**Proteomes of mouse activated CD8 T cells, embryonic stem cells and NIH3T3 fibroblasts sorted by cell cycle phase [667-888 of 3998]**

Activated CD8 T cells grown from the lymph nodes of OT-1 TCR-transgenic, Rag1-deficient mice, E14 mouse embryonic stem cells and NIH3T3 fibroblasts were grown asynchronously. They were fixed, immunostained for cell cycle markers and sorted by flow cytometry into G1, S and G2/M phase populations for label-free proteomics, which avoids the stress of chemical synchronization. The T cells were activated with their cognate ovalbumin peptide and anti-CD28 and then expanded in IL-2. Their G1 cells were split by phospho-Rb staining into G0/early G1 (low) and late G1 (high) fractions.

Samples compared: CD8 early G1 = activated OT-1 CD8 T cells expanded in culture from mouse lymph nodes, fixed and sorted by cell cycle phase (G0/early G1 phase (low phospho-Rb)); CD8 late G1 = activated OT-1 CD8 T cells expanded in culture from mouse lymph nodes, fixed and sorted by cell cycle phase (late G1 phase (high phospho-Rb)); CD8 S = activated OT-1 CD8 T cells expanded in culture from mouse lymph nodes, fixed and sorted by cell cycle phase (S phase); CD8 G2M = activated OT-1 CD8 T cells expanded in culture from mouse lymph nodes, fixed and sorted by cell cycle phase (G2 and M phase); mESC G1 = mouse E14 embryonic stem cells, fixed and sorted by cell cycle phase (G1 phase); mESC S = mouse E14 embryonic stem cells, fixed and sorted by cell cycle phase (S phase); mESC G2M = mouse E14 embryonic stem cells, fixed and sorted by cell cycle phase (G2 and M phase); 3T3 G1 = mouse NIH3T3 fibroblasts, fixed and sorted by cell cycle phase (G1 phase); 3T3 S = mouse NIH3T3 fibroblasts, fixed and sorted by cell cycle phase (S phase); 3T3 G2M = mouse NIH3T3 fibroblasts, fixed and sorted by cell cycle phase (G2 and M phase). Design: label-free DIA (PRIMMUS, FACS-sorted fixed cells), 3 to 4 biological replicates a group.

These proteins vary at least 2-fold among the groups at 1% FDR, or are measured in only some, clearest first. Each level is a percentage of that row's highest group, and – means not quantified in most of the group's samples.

Symbol	Description	CD8 early G1	CD8 late G1	CD8 S	CD8 G2M	mESC G1	mESC S	mESC G2M	3T3 G1	3T3 S	3T3 G2M
Txnip	Thioredoxin-interacting protein	54	34	28	34	94	91	100	24	13	22
Sumf1	Formylglycine-generating enzyme	13	15	12	16	20	23	21	88	100	81
Spry4	Protein sprouty homolog 4	–	–	–	–	100	94	87	17	17	18
Jak1	Tyrosine-protein kinase JAK1	100	93	93	94	–	–	12	71	69	63
Melk	Maternal embryonic leucine zipper kinase	9	24	43	51	60	78	100	–	30	55
Kdm2b	Lysine-specific demethylase 2B	23	21	23	19	100	91	90	19	24	20
Lrba	Lipopolysaccharide-responsive and beige-like anchor protein	100	81	80	80	24	27	27	38	38	38
Map1a	Microtubule-associated protein 1A	–	6	–	–	31	33	31	100	100	90
Pex5	Peroxisomal targeting signal 1 receptor	31	34	32	34	65	65	57	100	99	92
Calcoco1	Calcium-binding and coiled-coil domain-containing protein 1	34	15	13	12	100	97	95	38	42	43
Ikbip	Inhibitor of nuclear factor kappa-B kinase-interacting protein	–	–	–	–	–	13	13	100	92	86
Pofut2	GDP-fucose protein O-fucosyltransferase 2	22	20	21	22	26	25	27	100	97	92
Mcm10	Protein MCM10 homolog	13	45	51	44	56	100	76	–	17	–
Cmas	N-acylneuraminate cytidylyltransferase	100	84	86	85	36	34	33	27	26	28
Gnai3	Guanine nucleotide-binding protein G(i) subunit alpha-3	100	87	83	78	16	15	20	26	23	18
Dtymk	Thymidylate kinase	29	33	32	30	94	94	100	41	39	43
Prep	Prolyl endopeptidase	83	80	79	74	27	28	31	100	87	92
Inpp1	Inositol polyphosphate 1-phosphatase	100	69	62	62	20	20	18	82	76	76
Tubb3	Tubulin beta-3 chain	14	11	10	18	64	92	100	75	–	11
Ccna2	Cyclin-A2	–	23	76	100	–	44	68	–	33	55
Slc12a4	Solute carrier family 12 member 4	28	31	28	31	49	45	42	99	100	94
Cbl	E3 ubiquitin-protein ligase CBL	92	95	96	100	51	51	57	30	32	31
Gab1	GRB2-associated-binding protein 1	–	–	–	–	100	91	61	10	15	15
Cpox	Oxygen-dependent coproporphyrinogen-III oxidase, mitochondrial	100	87	86	87	25	26	29	35	34	31
Atf7	Cyclic AMP-dependent transcription factor ATF-7	38	39	42	37	28	25	20	82	100	84
Erf	ETS domain-containing transcription factor ERF	–	–	–	–	91	100	92	23	27	23
Tomm6	Mitochondrial import receptor subunit TOM6 homolog	7	11	9	12	–	97	93	–	–	100
Fbxo30	F-box only protein 30	15	20	19	20	84	87	100	99	84	94
Trp53i11	Tumor protein p53-inducible protein 11	100	80	82	84	12	20	13	–	–	–
Zfp36l2	mRNA decay activator protein ZFP36L2	55	60	59	59	–	–	19	83	100	88
Psmc3ip	Homologous-pairing protein 2 homolog	14	18	22	21	100	80	66	52	53	52
Hsd17b11	Estradiol 17-beta-dehydrogenase 11	29	16	18	17	83	85	100	55	43	47
Sars2	Serine--tRNA ligase, mitochondrial	35	30	31	32	100	92	95	63	62	60
Cul7	Cullin-7	16	19	20	21	51	59	60	100	92	91
Rab34	Ras-related protein Rab-34	–	–	–	–	16	15	13	100	83	91
Gbp6	Guanylate-binding protein 6	100	86	85	83	–	15	–	7	–	6
Tagln2	Transgelin-2	69	69	66	63	14	14	15	76	100	90
Klc1	Kinesin light chain 1	61	61	59	61	20	23	20	95	91	100
Limd1	LIM domain-containing protein 1	98	98	100	100	–	9	–	67	64	66
Epb41l2	Band 4.1-like protein 2	30	33	33	34	52	51	49	100	97	98
Stxbp1	Syntaxin-binding protein 1	21	23	23	24	23	21	23	100	98	96
Rab21	Ras-related protein Rab-21	77	71	72	74	24	27	29	100	93	94
Col4a1	Collagen alpha-1(IV) chain	–	16	16	16	7	18	7	82	100	88
Cdc45	Cell division control protein 45 homolog	52	83	100	93	46	56	55	20	40	34
Pttg1	Securin	5	13	38	53	9	61	100	18	40	79
Adam10	Disintegrin and metalloproteinase domain-containing protein 10	65	72	72	70	18	22	27	88	100	91
Bicral	BRD4-interacting chromatin-remodeling complex-associated protein-like	16	18	17	19	97	98	100	16	17	16
Sh3bgrl	Adapter Sh3bgrl	43	37	29	32	5	6	7	65	100	67
Klf5	Krueppel-like factor 5	–	–	100	–	44	49	41	14	16	13
Wfs1	Wolframin	18	20	19	20	72	84	69	100	100	83
Mtss1	Protein MTSS 1	24	24	25	25	90	86	100	–	–	–
Plxna1	Plexin-A1	30	38	22	23	63	64	61	100	98	98
Ctsb	Cathepsin B	35	25	26	28	14	15	9	60	93	100
Aak1	AP2-associated protein kinase 1	100	98	94	95	29	25	29	66	64	67
Fiz1	Flt3-interacting zinc finger protein 1	33	33	33	33	96	87	100	21	20	18
Echdc2	Enoyl-CoA hydratase domain-containing protein 2, mitochondrial	15	13	13	12	80	92	100	33	24	27
Ciapin1	Anamorsin	32	31	30	31	100	100	92	45	46	42
Plp2	Proteolipid protein 2	100	92	82	79	15	15	14	23	22	22
Synpo	Synaptopodin	–	–	3	–	7	–	–	100	96	83
Tarbp2	RISC-loading complex subunit TARBP2	27	28	29	26	100	89	97	40	41	41
Usp48	Ubiquitin carboxyl-terminal hydrolase 48	32	31	32	33	95	97	100	19	16	19
Zap70	Tyrosine-protein kinase ZAP-70	100	90	86	88	10	8	12	13	–	–
Hip1r	Huntingtin-interacting protein 1-related protein	100	84	88	89	15	18	16	39	34	35
Pip4k2a	Phosphatidylinositol 5-phosphate 4-kinase type-2 alpha	100	97	95	93	–	–	14	37	41	38
Cd244	Natural killer cell receptor 2B4	100	91	85	95	–	7	–	35	39	–
Plcd1	1-phosphatidylinositol 4,5-bisphosphate phosphodiesterase delta-1	43	30	28	28	100	96	100	95	87	87
Vti1a	Vesicle transport through interaction with t-SNAREs homolog 1A	60	57	54	57	19	20	15	94	95	100
Dnmt3b	DNA (cytosine-5)-methyltransferase 3B	8	12	10	10	100	100	92	31	–	21
H6pd	GDH/6PGL endoplasmic bifunctional protein	40	38	36	36	27	28	28	96	100	93
Mesd	LRP chaperone MESD	20	19	19	18	34	38	34	96	100	84
Nipsnap3b	Protein NipSnap homolog 3B	27	19	25	27	94	100	69	87	86	72
Rap2b	Ras-related protein Rap-2b	79	61	57	58	22	21	19	89	89	100
Gramd4	GRAM domain-containing protein 4	97	91	84	87	–	–	11	95	89	100
Def6	Differentially expressed in FDCP 6	100	88	88	91	16	19	15	35	26	12
Pls1	Plastin-1	83	96	81	100	22	20	23	14	14	14
Tap1	Antigen peptide transporter 1	100	92	90	89	–	–	26	5	–	11
Osbpl8	Oxysterol-binding protein-related protein 8	100	82	83	82	18	24	24	28	26	28
Mvp	Major vault protein	64	53	50	52	26	22	31	99	94	100
Pitpna	Phosphatidylinositol transfer protein alpha isoform	57	53	51	49	26	30	27	88	100	91
Samd4b	Protein Smaug homolog 2	–	18	–	21	95	93	100	75	78	79
Prmt5	Protein arginine N-methyltransferase 5	98	100	97	93	49	48	53	33	34	36
Ado	2-aminoethanethiol dioxygenase	35	31	27	32	57	67	65	100	98	95
Morf4l2	Mortality factor 4-like protein 2	20	29	27	28	100	99	94	32	31	30
Baz2a	Bromodomain adjacent to zinc finger domain protein 2A	30	30	30	30	91	100	86	19	21	23
Rab28	Ras-related protein Rab-28	23	27	22	17	–	27	38	94	94	100
Hikeshi	Protein Hikeshi	27	24	26	26	100	86	73	58	49	55
Shmt1	Serine hydroxymethyltransferase, cytosolic	63	68	70	65	78	91	100	28	31	28
Acad8	Isobutyryl-CoA dehydrogenase, mitochondrial	37	23	26	28	66	72	77	100	96	94
Wars2	Tryptophan--tRNA ligase, mitochondrial	22	24	15	24	21	28	29	100	97	99
Galnt4	Polypeptide N-acetylgalactosaminyltransferase 4	99	84	96	100	–	–	–	13	2	2
Cast	Calpastatin	45	40	41	40	12	15	12	86	100	86
Elmo2	Engulfment and cell motility protein 2	45	49	48	48	29	31	34	100	95	87
Rrm1	Ribonucleoside-diphosphate reductase large subunit	69	91	99	100	38	35	38	27	27	27
Capzb	F-actin-capping protein subunit beta	100	94	91	89	31	34	39	49	48	50
Arvcf	Splicing regulator ARVCF	–	–	–	–	92	94	100	16	15	14
Cnbp	CCHC-type zinc finger nucleic acid binding protein	14	14	15	14	44	73	100	69	75	68
Cdt1	DNA replication factor Cdt1	67	39	–	21	100	12	53	77	–	40
Gne	Bifunctional UDP-N-acetylglucosamine 2-epimerase/N-acetylmannosamine kinase	100	87	87	89	21	22	29	42	39	37
Ppp3cc	Serine/threonine-protein phosphatase 2B catalytic subunit gamma isoform	100	86	94	99	–	–	–	–	–	14
Grk6	G protein-coupled receptor kinase 6	97	98	93	100	40	41	34	20	28	23
Bcl2l11	Bcl-2-like protein 11	100	71	70	70	14	9	10	–	–	–
Scarb1	Scavenger receptor class B member 1	49	45	44	49	21	23	27	92	99	100
Ahdc1	Transcription factor Gibbin	55	52	60	61	92	90	100	29	23	27
Sufu	Suppressor of fused homolog	26	29	–	29	63	82	83	97	100	96
Tsc22d2	TSC22 domain family protein 2	23	26	27	28	17	17	15	100	90	91
Gphn	Gephyrin	99	99	100	94	–	18	20	85	75	78
Snap47	Synaptosomal-associated protein 47	35	32	34	34	58	62	60	93	97	100
Grhpr	Glyoxylate reductase/hydroxypyruvate reductase	100	87	84	80	85	90	92	31	30	32
Irf2bp2	Interferon regulatory factor 2-binding protein 2	80	96	100	100	32	33	31	50	44	46
Hirip3	HIRA-interacting protein 3	40	48	53	52	91	100	94	31	34	35
Fkbp15	FK506-binding protein 15	100	95	94	96	31	37	33	63	65	65
Inf2	Inverted formin-2	25	22	21	22	14	20	10	100	86	99
Morc3	MORC family CW-type zinc finger protein 3	44	45	45	44	100	96	84	20	19	20
Pdk1	[Pyruvate dehydrogenase (acetyl-transferring)] kinase isozyme 1, mitochondrial	38	32	35	35	95	79	100	25	24	22
Tex264	Testis-expressed protein 264 homolog	63	62	70	59	20	22	22	97	100	89
Ubfd1	Ubiquitin domain-containing protein UBFD1	22	22	23	22	86	100	98	53	50	47
Arhgap11a	Rho GTPase-activating protein 11A	12	29	74	100	22	25	44	–	44	57
Zcchc3	Zinc finger CCHC domain-containing protein 3	–	–	–	–	81	89	100	17	18	18
Zbtb7a	Zinc finger and BTB domain-containing protein 7A	93	100	95	94	–	11	14	37	38	42
Iqgap1	Ras GTPase-activating-like protein IQGAP1	100	90	85	85	26	25	24	78	81	83
Ppp2r5a	Serine/threonine-protein phosphatase 2A 56 kDa regulatory subunit alpha isoform	99	100	97	96	49	51	55	41	37	36
Gnpda1	Glucosamine-6-phosphate deaminase 1	74	70	66	67	75	83	100	27	27	27
Palm	Paralemmin-1	32	24	26	25	31	30	30	100	94	86
Slc25a20	Mitochondrial carnitine/acylcarnitine carrier protein	33	24	25	25	100	94	92	28	23	28
Triobp	TRIO and F-actin-binding protein	25	29	39	44	54	38	39	100	92	96
Msh6	DNA mismatch repair protein Msh6	25	27	27	25	95	99	100	22	23	22
Gnai2	Guanine nucleotide-binding protein G(i) subunit alpha-2	100	88	81	78	21	17	24	34	34	31
Pacsin2	Protein kinase C and casein kinase substrate in neurons protein 2	44	43	42	42	37	39	36	100	100	97
Rcor2	REST corepressor 2	–	–	–	–	100	98	98	13	9	9
Gpx8	Probable glutathione peroxidase 8	–	–	–	–	–	10	13	100	86	84
Fam83d	Protein FAM83D	13	24	39	59	71	65	100	29	37	98
Peak1	Inactive tyrosine-protein kinase PEAK1	38	36	35	35	22	28	27	96	98	100
Dnm1	Dynamin-1	100	85	84	81	–	33	11	71	64	67
Ctps2	CTP synthase 2	100	82	82	83	27	27	29	76	69	66
Septin7	Septin-7	100	94	92	91	31	31	29	71	77	74
Gsdmd	Gasdermin-D	93	94	84	83	29	21	26	100	96	99
Glo1	Lactoylglutathione lyase	22	22	20	21	87	92	100	43	45	41
Txndc12	Thioredoxin domain-containing protein 12	17	15	14	13	22	23	24	92	100	83
Apaf1	Apoptotic protease-activating factor 1	100	79	78	79	19	27	25	39	31	39
Tgfb1i1	Transforming growth factor beta-1-induced transcript 1 protein	36	32	31	25	–	–	–	100	98	95
Tmed9	Transmembrane emp24 domain-containing protein 9	99	94	94	100	27	28	20	35	39	36
Prepl	Prolyl endopeptidase-like	13	11	19	14	40	38	38	100	89	91
Rab8a	Ras-related protein Rab-8A	100	97	98	99	27	33	33	37	34	35
Isg20	Interferon-stimulated gene 20 kDa protein	100	78	74	76	–	–	–	29	30	31
Fxr1	RNA-binding protein FXR1	32	35	33	33	96	100	99	51	55	50
Rpap1	RNA polymerase II-associated protein 1	46	45	45	45	100	93	96	39	36	39
Sc5d	Lathosterol oxidase	97	100	91	90	–	17	–	28	39	36
Epm2aip1	EPM2A-interacting protein 1	50	56	59	59	33	26	24	100	93	95
Lpcat4	Lysophospholipid acyltransferase LPCAT4	99	100	99	94	–	17	15	35	36	36
Macroh2a2	Core histone macro-H2A.2	20	14	16	15	45	41	39	100	84	84
Helb	DNA helicase B	63	62	58	56	96	91	100	34	30	28
Il6st	Interleukin-6 receptor subunit beta	–	–	24	14	–	19	23	100	89	81
Mtmr1	Phosphatidylinositol-3-phosphate phosphatase MTMR1	97	100	93	94	17	21	26	21	19	16
Snx1	Sorting nexin-1	99	98	97	100	34	36	33	69	68	69
Slc29a1	Equilibrative nucleoside transporter 1	35	48	49	45	100	94	93	15	13	14
Tomm34	Mitochondrial import receptor subunit TOM34	100	95	91	93	83	83	88	38	39	38
Nuf2	Kinetochore protein Nuf2	20	38	80	100	46	44	49	43	40	68
Rps6ka4	Ribosomal protein S6 kinase alpha-4	46	47	48	50	–	16	16	96	94	100
Tdg	G/T mismatch-specific thymine DNA glycosylase	81	32	17	45	100	–	81	96	–	68
Bicd2	Protein bicaudal D homolog 2	74	78	81	80	31	35	28	88	100	93
Diaph1	Protein diaphanous homolog 1	100	94	94	95	61	58	60	34	34	32
Acbd3	Golgi resident protein GCP60	45	44	44	45	35	36	36	98	100	98
Hagh	Hydroxyacylglutathione hydrolase, mitochondrial	22	19	20	17	67	70	71	89	100	82
Tm9sf3	Transmembrane 9 superfamily member 3	81	69	68	72	20	21	23	100	65	77
Smtn	Smoothelin	21	15	13	22	65	60	83	39	58	100
Nfkbia	NF-kappa-B inhibitor alpha	70	55	63	64	–	–	9	98	100	85
Siae	Sialate O-acetylesterase	7	8	9	8	–	–	–	–	100	80
Acp2	Lysosomal acid phosphatase	4	–	–	–	23	35	28	82	100	92
Mgat1	Alpha-1,3-mannosyl-glycoprotein 2-beta-N-acetylglucosaminyltransferase	86	77	82	82	–	25	4	97	96	100
Alg8	Dolichyl pyrophosphate Glc1Man9GlcNAc2 alpha-1,3-glucosyltransferase	87	100	90	93	–	20	17	29	19	22
Crabp1	Cellular retinoic acid-binding protein 1	–	–	–	–	19	20	21	100	92	95
Snd1	Staphylococcal nuclease domain-containing protein 1	73	70	67	68	36	36	35	94	100	95
Nsd1	Histone-lysine N-methyltransferase, H3 lysine-36 specific	32	38	39	40	100	91	99	–	24	–
Nfat5	Nuclear factor of activated T-cells 5	–	–	8	13	21	29	15	89	100	91
Pdcd4	Programmed cell death protein 4	100	51	44	42	44	37	41	41	22	22
Heatr5a	HEAT repeat-containing protein 5A	27	21	23	25	19	23	25	96	84	100
Hadh	Hydroxyacyl-coenzyme A dehydrogenase, mitochondrial	40	35	36	38	97	92	100	96	90	94
Idi1	Isopentenyl-diphosphate Delta-isomerase 1	94	100	93	92	35	31	33	52	56	56
Fignl1	Fidgetin-like protein 1	27	52	59	58	100	95	96	21	36	36
Ndufc2	NADH dehydrogenase [ubiquinone] 1 subunit C2	83	78	79	82	92	100	91	35	28	32
Cyp51a1	Lanosterol 14-alpha demethylase	92	100	87	91	24	23	22	78	71	72
Lats1	Serine/threonine-protein kinase LATS1	23	28	30	30	–	–	–	93	99	100
Fdps	Farnesyl pyrophosphate synthase	100	100	97	96	31	34	34	82	77	76
Cers6	Ceramide synthase 6	33	31	37	31	20	21	23	83	91	100
Septin2	Septin-2	66	66	62	64	35	36	38	95	100	96
Apbb2	Amyloid beta precursor protein binding family B member 2	–	–	–	–	14	18	21	100	98	98
Panx1	Pannexin-1	93	100	93	93	–	–	14	–	–	–
Sec23a	Protein transport protein Sec23A	36	32	32	32	41	39	42	100	86	85
Tmed3	Transmembrane emp24 domain-containing protein 3	82	65	75	68	–	16	19	100	78	89
Hck	Tyrosine-protein kinase HCK	100	–	–	–	40	40	28	13	–	13
Creg1	Protein CREG1	100	91	98	90	14	13	16	22	29	31
Orc1	Origin recognition complex subunit 1	33	36	31	32	100	90	82	20	20	20
Tgif1	Homeobox protein TGIF1	–	–	17	20	88	94	100	22	24	24
Pdp1	[Pyruvate dehydrogenase [acetyl-transferring]]-phosphatase 1, mitochondrial	42	37	43	50	14	–	28	100	89	93
Sec11c	Signal peptidase complex catalytic subunit SEC11C	100	96	97	88	28	25	27	27	29	29
Uhrf1	E3 ubiquitin-protein ligase UHRF1	47	96	100	85	32	48	37	19	33	23
Ctps1	CTP synthase 1	35	36	35	36	48	47	50	94	100	97
Dtl	Denticleless protein homolog	15	61	43	35	100	96	98	57	74	59
FAM120A	Constitutive coactivator of PPAR-gamma-like protein 1	100	92	90	90	32	33	35	86	88	89
Trim25	E3 ubiquitin/ISG15 ligase TRIM25	40	35	33	36	94	97	100	25	21	21
Rab11fip5	Rab11 family-interacting protein 5	–	–	–	–	16	27	26	99	94	100
Stx7	Syntaxin-7	43	36	35	34	36	37	39	100	100	93
Pcyt2	Ethanolamine-phosphate cytidylyltransferase	95	100	98	97	32	35	34	14	–	29
Nucb2	Nucleobindin-2	8	–	7	7	14	13	15	97	100	74
Septin8	Septin-8	–	–	–	–	7	19	17	100	91	90
Pkn2	Serine/threonine-protein kinase N2	35	37	36	36	73	66	63	95	97	100
Q8C3W1	Uncharacterized protein C1orf198 homolog	–	9	9	8	16	12	22	95	100	86
Abl2	Tyrosine-protein kinase ABL2	30	20	25	29	100	96	97	66	71	62
Chek1	Serine/threonine-protein kinase Chk1	50	82	79	76	93	92	100	30	34	35
Cyld	Ubiquitin carboxyl-terminal hydrolase CYLD	100	92	93	97	–	21	–	82	91	98
Tcf12	Transcription factor 12	30	44	50	52	22	25	21	95	84	100
Cask	Peripheral plasma membrane protein CASK	100	83	–	73	18	21	18	79	65	64
Dusp11	RNA/RNP complex-1-interacting phosphatase	64	83	93	100	–	–	19	21	–	22
Lss	Lanosterol synthase	97	100	99	100	34	34	33	72	57	59
Tst	Thiosulfate sulfurtransferase	–	–	–	–	76	80	100	–	–	8
Rab18	Ras-related protein Rab-18	40	37	37	37	43	39	33	100	95	98
Gon4l	GON-4-like protein	40	49	54	51	100	100	98	26	26	35
Steap3	Metalloreductase STEAP3	18	18	18	18	58	60	58	100	68	74
Erc1	ELKS/Rab6-interacting/CAST family member 1	33	31	30	30	68	60	59	95	100	93
Bltp3b	Bridge-like lipid transfer protein family member 3B	36	37	36	35	35	28	47	100	88	94
Dusp3	Dual specificity protein phosphatase 3	38	31	30	29	29	28	39	90	96	100
Gmip	GEM-interacting protein	100	97	98	100	–	–	–	11	20	9